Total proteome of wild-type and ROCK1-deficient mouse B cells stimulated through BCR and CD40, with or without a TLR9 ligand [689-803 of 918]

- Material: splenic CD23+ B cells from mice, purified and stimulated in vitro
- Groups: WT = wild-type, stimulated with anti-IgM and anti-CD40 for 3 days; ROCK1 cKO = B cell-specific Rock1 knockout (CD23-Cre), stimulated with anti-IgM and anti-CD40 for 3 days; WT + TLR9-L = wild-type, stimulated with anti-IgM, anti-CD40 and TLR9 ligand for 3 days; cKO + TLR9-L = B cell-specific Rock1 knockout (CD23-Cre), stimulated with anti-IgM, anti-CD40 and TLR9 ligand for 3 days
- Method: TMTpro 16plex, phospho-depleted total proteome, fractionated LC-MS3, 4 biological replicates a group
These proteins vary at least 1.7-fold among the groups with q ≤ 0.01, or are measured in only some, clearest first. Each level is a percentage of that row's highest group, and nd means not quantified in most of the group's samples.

- Probable U3 small nucleolar RNA-associated protein 11 (Utp11)	WT = 57, ROCK1 cKO = 57, WT + TLR9-L = 100, cKO + TLR9-L = 96
- Polyprenal reductase (Srd5a3)	WT = 100, ROCK1 cKO = 93, WT + TLR9-L = 58, cKO + TLR9-L = 54
- IgM heavy chain VDJ region (X5J4C4)	WT = 61, ROCK1 cKO = 58, WT + TLR9-L = 100, cKO + TLR9-L = 100
- Uncharacterized protein (Abcd3)	WT = 89, ROCK1 cKO = 100, WT + TLR9-L = 52, cKO + TLR9-L = 48
- Transmembrane protein 229B (TMEM229B)	WT = 100, ROCK1 cKO = 93, WT + TLR9-L = 51, cKO + TLR9-L = 46
- Tubulin beta-1 chain (Tubb1)	WT = 35, ROCK1 cKO = 87, WT + TLR9-L = 34, cKO + TLR9-L = 100
- LIM domain-containing protein 2 (Limd2)	WT = 100, ROCK1 cKO = 94, WT + TLR9-L = 53, cKO + TLR9-L = 46
- Ig kappa chain V-III region PC 7175 (P01671)	WT = 55, ROCK1 cKO = 55, WT + TLR9-L = 97, cKO + TLR9-L = 100
- Cyclin-dependent kinase 4 (Cdk4)	WT = 100, ROCK1 cKO = 98, WT + TLR9-L = 57, cKO + TLR9-L = 58
- DNA-(apurinic or apyrimidinic site) endonuclease 2 (Apex2)	WT = 80, ROCK1 cKO = 100, WT + TLR9-L = 49, cKO + TLR9-L = 67
- Ubiquitin thioesterase OTUB2 (Otub2)	WT = 58, ROCK1 cKO = 52, WT + TLR9-L = 100, cKO + TLR9-L = 96
- Myosin light chain 6B (Myl6b)	WT = 47, ROCK1 cKO = 51, WT + TLR9-L = 97, cKO + TLR9-L = 100
- [Pyruvate dehydrogenase (acetyl-transferring)] kinase isozyme 2, mitochondrial (Pdk2)	WT = 83, ROCK1 cKO = 100, WT + TLR9-L = 50, cKO + TLR9-L = 58
- Uncharacterized protein (Prkx)	WT = 58, ROCK1 cKO = 55, WT + TLR9-L = 100, cKO + TLR9-L = 93
- Cytotoxic granule associated RNA binding protein TIA1 (Tia1)	WT = 100, ROCK1 cKO = 100, WT + TLR9-L = 54, cKO + TLR9-L = 56
- GRB2-related adapter protein (Grap)	WT = 94, ROCK1 cKO = 100, WT + TLR9-L = 56, cKO + TLR9-L = 63
- Zinc finger protein 593 (Znf593)	WT = 100, ROCK1 cKO = 96, WT + TLR9-L = 56, cKO + TLR9-L = 55
- Solute carrier family 37 (glucose-6-phosphate transporter), member 4 (Slc37a4)	WT = 48, ROCK1 cKO = 47, WT + TLR9-L = 100, cKO + TLR9-L = 96
- Transmembrane protein 176B (Tmem176b)	WT = 72, ROCK1 cKO = 100, WT + TLR9-L = 39, cKO + TLR9-L = 54
- Glutathione S-transferase Mu 5 (Gstm5)	WT = 49, ROCK1 cKO = 53, WT + TLR9-L = 98, cKO + TLR9-L = 100
- Integral membrane protein 2B (Itm2b)	WT = 57, ROCK1 cKO = 62, WT + TLR9-L = 95, cKO + TLR9-L = 100
- Thioredoxin domain-containing protein 5 (Txndc5)	WT = 69, ROCK1 cKO = 100, WT + TLR9-L = 40, cKO + TLR9-L = 56
- Kinesin-like protein KIF21B (Kif21b)	WT = 56, ROCK1 cKO = 55, WT + TLR9-L = 100, cKO + TLR9-L = 99
- Armet protein (Manf)	WT = 61, ROCK1 cKO = 57, WT + TLR9-L = 100, cKO + TLR9-L = 98
- Tyrosine-protein kinase receptor (Insr)	WT = 58, ROCK1 cKO = 63, WT + TLR9-L = 99, cKO + TLR9-L = 100
- Kinesin-like protein KIF11 (Kif11)	WT = 81, ROCK1 cKO = 100, WT + TLR9-L = 50, cKO + TLR9-L = 51
- Neurotrophin receptor-interacting factor 1 (Nrif1)	WT = 95, ROCK1 cKO = 100, WT + TLR9-L = 49, cKO + TLR9-L = 49
- Serine/threonine-protein kinase greatwall (Mastl)	WT = 84, ROCK1 cKO = 100, WT + TLR9-L = 53, cKO + TLR9-L = 52
- Proliferation marker protein Ki-67 (Mki67)	WT = 83, ROCK1 cKO = 100, WT + TLR9-L = 52, cKO + TLR9-L = 57
- DnaJ homolog subfamily B member 9 (Dnajb9)	WT = 100, ROCK1 cKO = 97, WT + TLR9-L = 53, cKO + TLR9-L = 51
- Protein TESPA1 (Tespa1)	WT = 100, ROCK1 cKO = 90, WT + TLR9-L = 54, cKO + TLR9-L = 56
- Regulator of G-protein signaling 14 (Rgs14)	WT = 100, ROCK1 cKO = 84, WT + TLR9-L = 59, cKO + TLR9-L = 54
- Adenylate kinase isoenzyme 6 (Ak6)	WT = 57, ROCK1 cKO = 65, WT + TLR9-L = 100, cKO + TLR9-L = 99
- Fc receptor-like protein 1 (Fcrl1)	WT = 100, ROCK1 cKO = 87, WT + TLR9-L = 50, cKO + TLR9-L = 53
- Kinesin-like protein KIF18B (Kif18b)	WT = 74, ROCK1 cKO = 100, WT + TLR9-L = 50, cKO + TLR9-L = 52
- Phospholipase A2, group XIIA (Pla2g12a)	WT = 60, ROCK1 cKO = 53, WT + TLR9-L = 100, cKO + TLR9-L = 97
- Adenine nucleotide translocase lysine N-methyltransferase (Antkmt)	WT = 100, ROCK1 cKO = 99, WT + TLR9-L = 51, cKO + TLR9-L = 50
- ATP-dependent RNA helicase DHX58 (Dhx58)	WT = 60, ROCK1 cKO = 53, WT + TLR9-L = 100, cKO + TLR9-L = 93
- Protein N-lysine methyltransferase METTL21D (Vcpkmt)	WT = 56, ROCK1 cKO = 58, WT + TLR9-L = 99, cKO + TLR9-L = 100
- UDP-GlcNAc:betaGal beta-1,3-N-acetylglucosaminyltransferase 8 (B3gnt8)	WT = 51, ROCK1 cKO = 46, WT + TLR9-L = 100, cKO + TLR9-L = 95
- MARVEL domain-containing protein (Cmtm3)	WT = 100, ROCK1 cKO = 93, WT + TLR9-L = 62, cKO + TLR9-L = 56
- Cell division cycle protein 20 homolog (Cdc20)	WT = 72, ROCK1 cKO = 100, WT + TLR9-L = 48, cKO + TLR9-L = 56
- Regulatory solute carrier protein family 1 member 1 (Rsc1a1)	WT = 47, ROCK1 cKO = 47, WT + TLR9-L = 87, cKO + TLR9-L = 100
- Malonyl-CoA decarboxylase, mitochondrial (Mlycd)	WT = 100, ROCK1 cKO = 95, WT + TLR9-L = 60, cKO + TLR9-L = 57
- Aspartyl/asparaginyl beta-hydroxylase (Asph)	WT = 56, ROCK1 cKO = 64, WT + TLR9-L = 100, cKO + TLR9-L = 96
- Lymphocyte-specific helicase (Hells)	WT = 93, ROCK1 cKO = 100, WT + TLR9-L = 57, cKO + TLR9-L = 57
- Equilibrative nucleoside transporter 3 (Slc29a3)	WT = 100, ROCK1 cKO = 100, WT + TLR9-L = 57, cKO + TLR9-L = 57
- Leukosialin (Spn)	WT = 57, ROCK1 cKO = 55, WT + TLR9-L = 89, cKO + TLR9-L = 100
- Nicotinamide phosphoribosyltransferase (Nampt)	WT = 95, ROCK1 cKO = 100, WT + TLR9-L = 57, cKO + TLR9-L = 58
- Denticleless protein homolog (Dtl)	WT = 90, ROCK1 cKO = 100, WT + TLR9-L = 51, cKO + TLR9-L = 59
- Interleukin-17 receptor A (Il17ra)	WT = 55, ROCK1 cKO = 59, WT + TLR9-L = 100, cKO + TLR9-L = 88
- All trans-polyprenyl-diphosphate synthase PDSS2 (Pdss2)	WT = 58, ROCK1 cKO = 55, WT + TLR9-L = 96, cKO + TLR9-L = 100
- Transmembrane and coiled-coil domain-containing protein 4 (Tmco4)	WT = 100, ROCK1 cKO = 100, WT + TLR9-L = 59, cKO + TLR9-L = 50
- TSC22 domain family protein 3 (Tsc22d3)	WT = 58, ROCK1 cKO = 48, WT + TLR9-L = 100, cKO + TLR9-L = 87
- Calpactin I light chain (S100a10)	WT = 80, ROCK1 cKO = 100, WT + TLR9-L = 54, cKO + TLR9-L = 63
- DNA polymerase epsilon subunit 4 (Pole4)	WT = 100, ROCK1 cKO = 95, WT + TLR9-L = 59, cKO + TLR9-L = 52
- IgM heavy chain VDJ region (X5J4F0)	WT = 54, ROCK1 cKO = 46, WT + TLR9-L = 100, cKO + TLR9-L = 84
- Myosin regulatory light polypeptide 9 (Myl9)	WT = 27, ROCK1 cKO = 100, WT + TLR9-L = 24, cKO + TLR9-L = 94
- ADP-ribosylation factor-like 6 interacting protein 6 (Arl6ip6)	WT = 100, ROCK1 cKO = 100, WT + TLR9-L = 61, cKO + TLR9-L = 53
- Solute carrier family 23 member 2 (Slc23a2)	WT = 93, ROCK1 cKO = 100, WT + TLR9-L = 54, cKO + TLR9-L = 46
- Transcription factor E2F8 (E2f8)	WT = 81, ROCK1 cKO = 100, WT + TLR9-L = 50, cKO + TLR9-L = 58
- Box C/D snoRNA protein 1 (Znhit6)	WT = 94, ROCK1 cKO = 100, WT + TLR9-L = 58, cKO + TLR9-L = 65
- Reticulon-4 (Rtn4)	WT = 88, ROCK1 cKO = 100, WT + TLR9-L = 53, cKO + TLR9-L = 58
- Guanine nucleotide-binding protein G(I)/G(S)/G(O) subunit gamma-10 (Gng10)	WT = 99, ROCK1 cKO = 100, WT + TLR9-L = 63, cKO + TLR9-L = 50
- Peroxiredoxin-like 2A (Prxl2a)	WT = 57, ROCK1 cKO = 61, WT + TLR9-L = 100, cKO + TLR9-L = 96
- Eukaryotic elongation factor 2 kinase (Eef2k)	WT = 63, ROCK1 cKO = 56, WT + TLR9-L = 100, cKO + TLR9-L = 93
- Phosphomevalonate kinase (Pmvk)	WT = 58, ROCK1 cKO = 57, WT + TLR9-L = 100, cKO + TLR9-L = 93
- 182 kDa tankyrase-1-binding protein (Tnks1bp1)	WT = 100, ROCK1 cKO = 80, WT + TLR9-L = 59, cKO + TLR9-L = 57
- Mitotic checkpoint serine/threonine-protein kinase BUB1 beta (Bub1b)	WT = 84, ROCK1 cKO = 100, WT + TLR9-L = 53, cKO + TLR9-L = 53
- Proteolipid protein 2 (Plp2)	WT = 100, ROCK1 cKO = 95, WT + TLR9-L = 49, cKO + TLR9-L = 48
- Nuclear distribution protein nudE homolog 1 (Nde1)	WT = 91, ROCK1 cKO = 100, WT + TLR9-L = 55, cKO + TLR9-L = 57
- Serine (or cysteine) peptidase inhibitor, clade B, member 6a (Serpinb6a)	WT = 83, ROCK1 cKO = 100, WT + TLR9-L = 50, cKO + TLR9-L = 49
- Transforming growth factor-beta-induced protein ig-h3 (Tgfbi)	WT = 46, ROCK1 cKO = 52, WT + TLR9-L = 94, cKO + TLR9-L = 100
- Non-specific protein-tyrosine kinase (Tnk2)	WT = 55, ROCK1 cKO = 51, WT + TLR9-L = 100, cKO + TLR9-L = 92
- RNA helicase (Ifih1)	WT = 87, ROCK1 cKO = 100, WT + TLR9-L = 51, cKO + TLR9-L = 54
- Shugoshin 1 (Sgo1)	WT = 81, ROCK1 cKO = 100, WT + TLR9-L = 53, cKO + TLR9-L = 55
- Apoptosis regulator Bcl-X (Bcl2l1)	WT = 84, ROCK1 cKO = 100, WT + TLR9-L = 52, cKO + TLR9-L = 49
- Inhibitor of nuclear factor kappa-B kinase subunit epsilon (Ikbke)	WT = 93, ROCK1 cKO = 100, WT + TLR9-L = 59, cKO + TLR9-L = 57
- Prominin-1 (Prom1)	WT = 58, ROCK1 cKO = 45, WT + TLR9-L = 100, cKO + TLR9-L = 83
- Protein Spindly (Spdl1)	WT = 84, ROCK1 cKO = 100, WT + TLR9-L = 56, cKO + TLR9-L = 58
- Progestin and adipoQ receptor family member I (Adipor1)	WT = 53, ROCK1 cKO = 59, WT + TLR9-L = 100, cKO + TLR9-L = 91
- Cytohesin-interacting protein (Cytip)	WT = 56, ROCK1 cKO = 61, WT + TLR9-L = 92, cKO + TLR9-L = 100
- Uncharacterized protein KIAA2013 (Kiaa2013)	WT = 100, ROCK1 cKO = 97, WT + TLR9-L = 59, cKO + TLR9-L = 56
- Ras-related protein Rab (Rab32)	WT = 50, ROCK1 cKO = 51, WT + TLR9-L = 98, cKO + TLR9-L = 100
- RNA-binding protein 28 (Rbm28)	WT = 57, ROCK1 cKO = 60, WT + TLR9-L = 97, cKO + TLR9-L = 100
- Integrin_alpha2 domain-containing protein (Itga6)	WT = 57, ROCK1 cKO = 61, WT + TLR9-L = 100, cKO + TLR9-L = 91
- Anti-HIV fusion peptide monocolonal anitbody light chain vFP7.03 (A0A2S0DFH2)	WT = 42, ROCK1 cKO = 47, WT + TLR9-L = 65, cKO + TLR9-L = 100
- RIKEN cDNA 5031439G07 gene (5031439G07Rik)	WT = 85, ROCK1 cKO = 100, WT + TLR9-L = 57, cKO + TLR9-L = 67
- Uncharacterized protein (Pcmtd1)	WT = 63, ROCK1 cKO = 57, WT + TLR9-L = 100, cKO + TLR9-L = 95
- GRAM domain-containing 3 (Gramd3)	WT = 58, ROCK1 cKO = 58, WT + TLR9-L = 98, cKO + TLR9-L = 100
- Vesicle-associated membrane protein 3 (Vamp3)	WT = 78, ROCK1 cKO = 51, WT + TLR9-L = 100, cKO + TLR9-L = 92
- Cysteine-rich secretory protein 3 (Crisp3)	WT = 100, ROCK1 cKO = 91, WT + TLR9-L = 56, cKO + TLR9-L = 54
- DNA repair and recombination protein RAD54B (Rad54b)	WT = 88, ROCK1 cKO = 100, WT + TLR9-L = 58, cKO + TLR9-L = 56
- Cytochrome b5 (Cyb5a)	WT = 98, ROCK1 cKO = 100, WT + TLR9-L = 50, cKO + TLR9-L = 61
- Lysosomal alpha-glucosidase (Gaa)	WT = 59, ROCK1 cKO = 54, WT + TLR9-L = 100, cKO + TLR9-L = 91
- E3 ubiquitin-protein ligase Trim36 (Trim36)	WT = 90, ROCK1 cKO = 100, WT + TLR9-L = 56, cKO + TLR9-L = 58
- Transmembrane 9 superfamily member (Tm9sf1)	WT = 83, ROCK1 cKO = 100, WT + TLR9-L = 45, cKO + TLR9-L = 67
- N-acetylneuraminate (7)9-O-acetyltransferase (Casd1)	WT = 93, ROCK1 cKO = 100, WT + TLR9-L = 55, cKO + TLR9-L = 50
- Ig kappa chain V-III region MOPC 70 (P01656)	WT = 58, ROCK1 cKO = 57, WT + TLR9-L = 93, cKO + TLR9-L = 100
- Mitochondrial fission regulator 1 (Mtfr1)	WT = 54, ROCK1 cKO = 57, WT + TLR9-L = 95, cKO + TLR9-L = 100
- Cell adhesion molecule CEACAM1 (Ceacam1)	WT = 51, ROCK1 cKO = 52, WT + TLR9-L = 89, cKO + TLR9-L = 100
- Diaphanous homolog 3 (Drosophila) (Diaph3)	WT = 82, ROCK1 cKO = 100, WT + TLR9-L = 54, cKO + TLR9-L = 55
- DNA repair protein RAD51 homolog 1 (Rad51)	WT = 86, ROCK1 cKO = 100, WT + TLR9-L = 52, cKO + TLR9-L = 57
- SKA complex subunit 1 (Ska1)	WT = 80, ROCK1 cKO = 100, WT + TLR9-L = 51, cKO + TLR9-L = 54
- Ewing's tumor-associated antigen 1 homolog (Etaa1)	WT = 80, ROCK1 cKO = 100, WT + TLR9-L = 37, cKO + TLR9-L = 36
- AP1AR (Ap1ar)	WT = 92, ROCK1 cKO = 100, WT + TLR9-L = 55, cKO + TLR9-L = 66
- Zinc finger matrin type 3 (Zmat3)	WT = 51, ROCK1 cKO = 60, WT + TLR9-L = 75, cKO + TLR9-L = 100
- Uncharacterized protein (Slc7a5)	WT = 54, ROCK1 cKO = 53, WT + TLR9-L = 100, cKO + TLR9-L = 95
- Cytochrome b5 heme-binding domain-containing protein (Pgrmc1)	WT = 89, ROCK1 cKO = 100, WT + TLR9-L = 56, cKO + TLR9-L = 56
- CTD nuclear envelope phosphatase 1 (Ctdnep1)	WT = 82, ROCK1 cKO = 100, WT + TLR9-L = 54, cKO + TLR9-L = 51
- Protein O-mannosyl-transferase TMEM260 (Tmem260)	WT = 94, ROCK1 cKO = 100, WT + TLR9-L = 57, cKO + TLR9-L = 60
- SRSF protein kinase 3 (Srpk3)	WT = 100, ROCK1 cKO = 91, WT + TLR9-L = 53, cKO + TLR9-L = 57
- PWWP domain-containing protein 2A (Pwwp2a)	WT = 94, ROCK1 cKO = 100, WT + TLR9-L = 56, cKO + TLR9-L = 69
- E3 ubiquitin-protein ligase RING1 (Ring1)	WT = 94, ROCK1 cKO = 100, WT + TLR9-L = 59, cKO + TLR9-L = 57
- N-acetyltaurine hydrolase (Pter)	WT = 55, ROCK1 cKO = 61, WT + TLR9-L = 92, cKO + TLR9-L = 100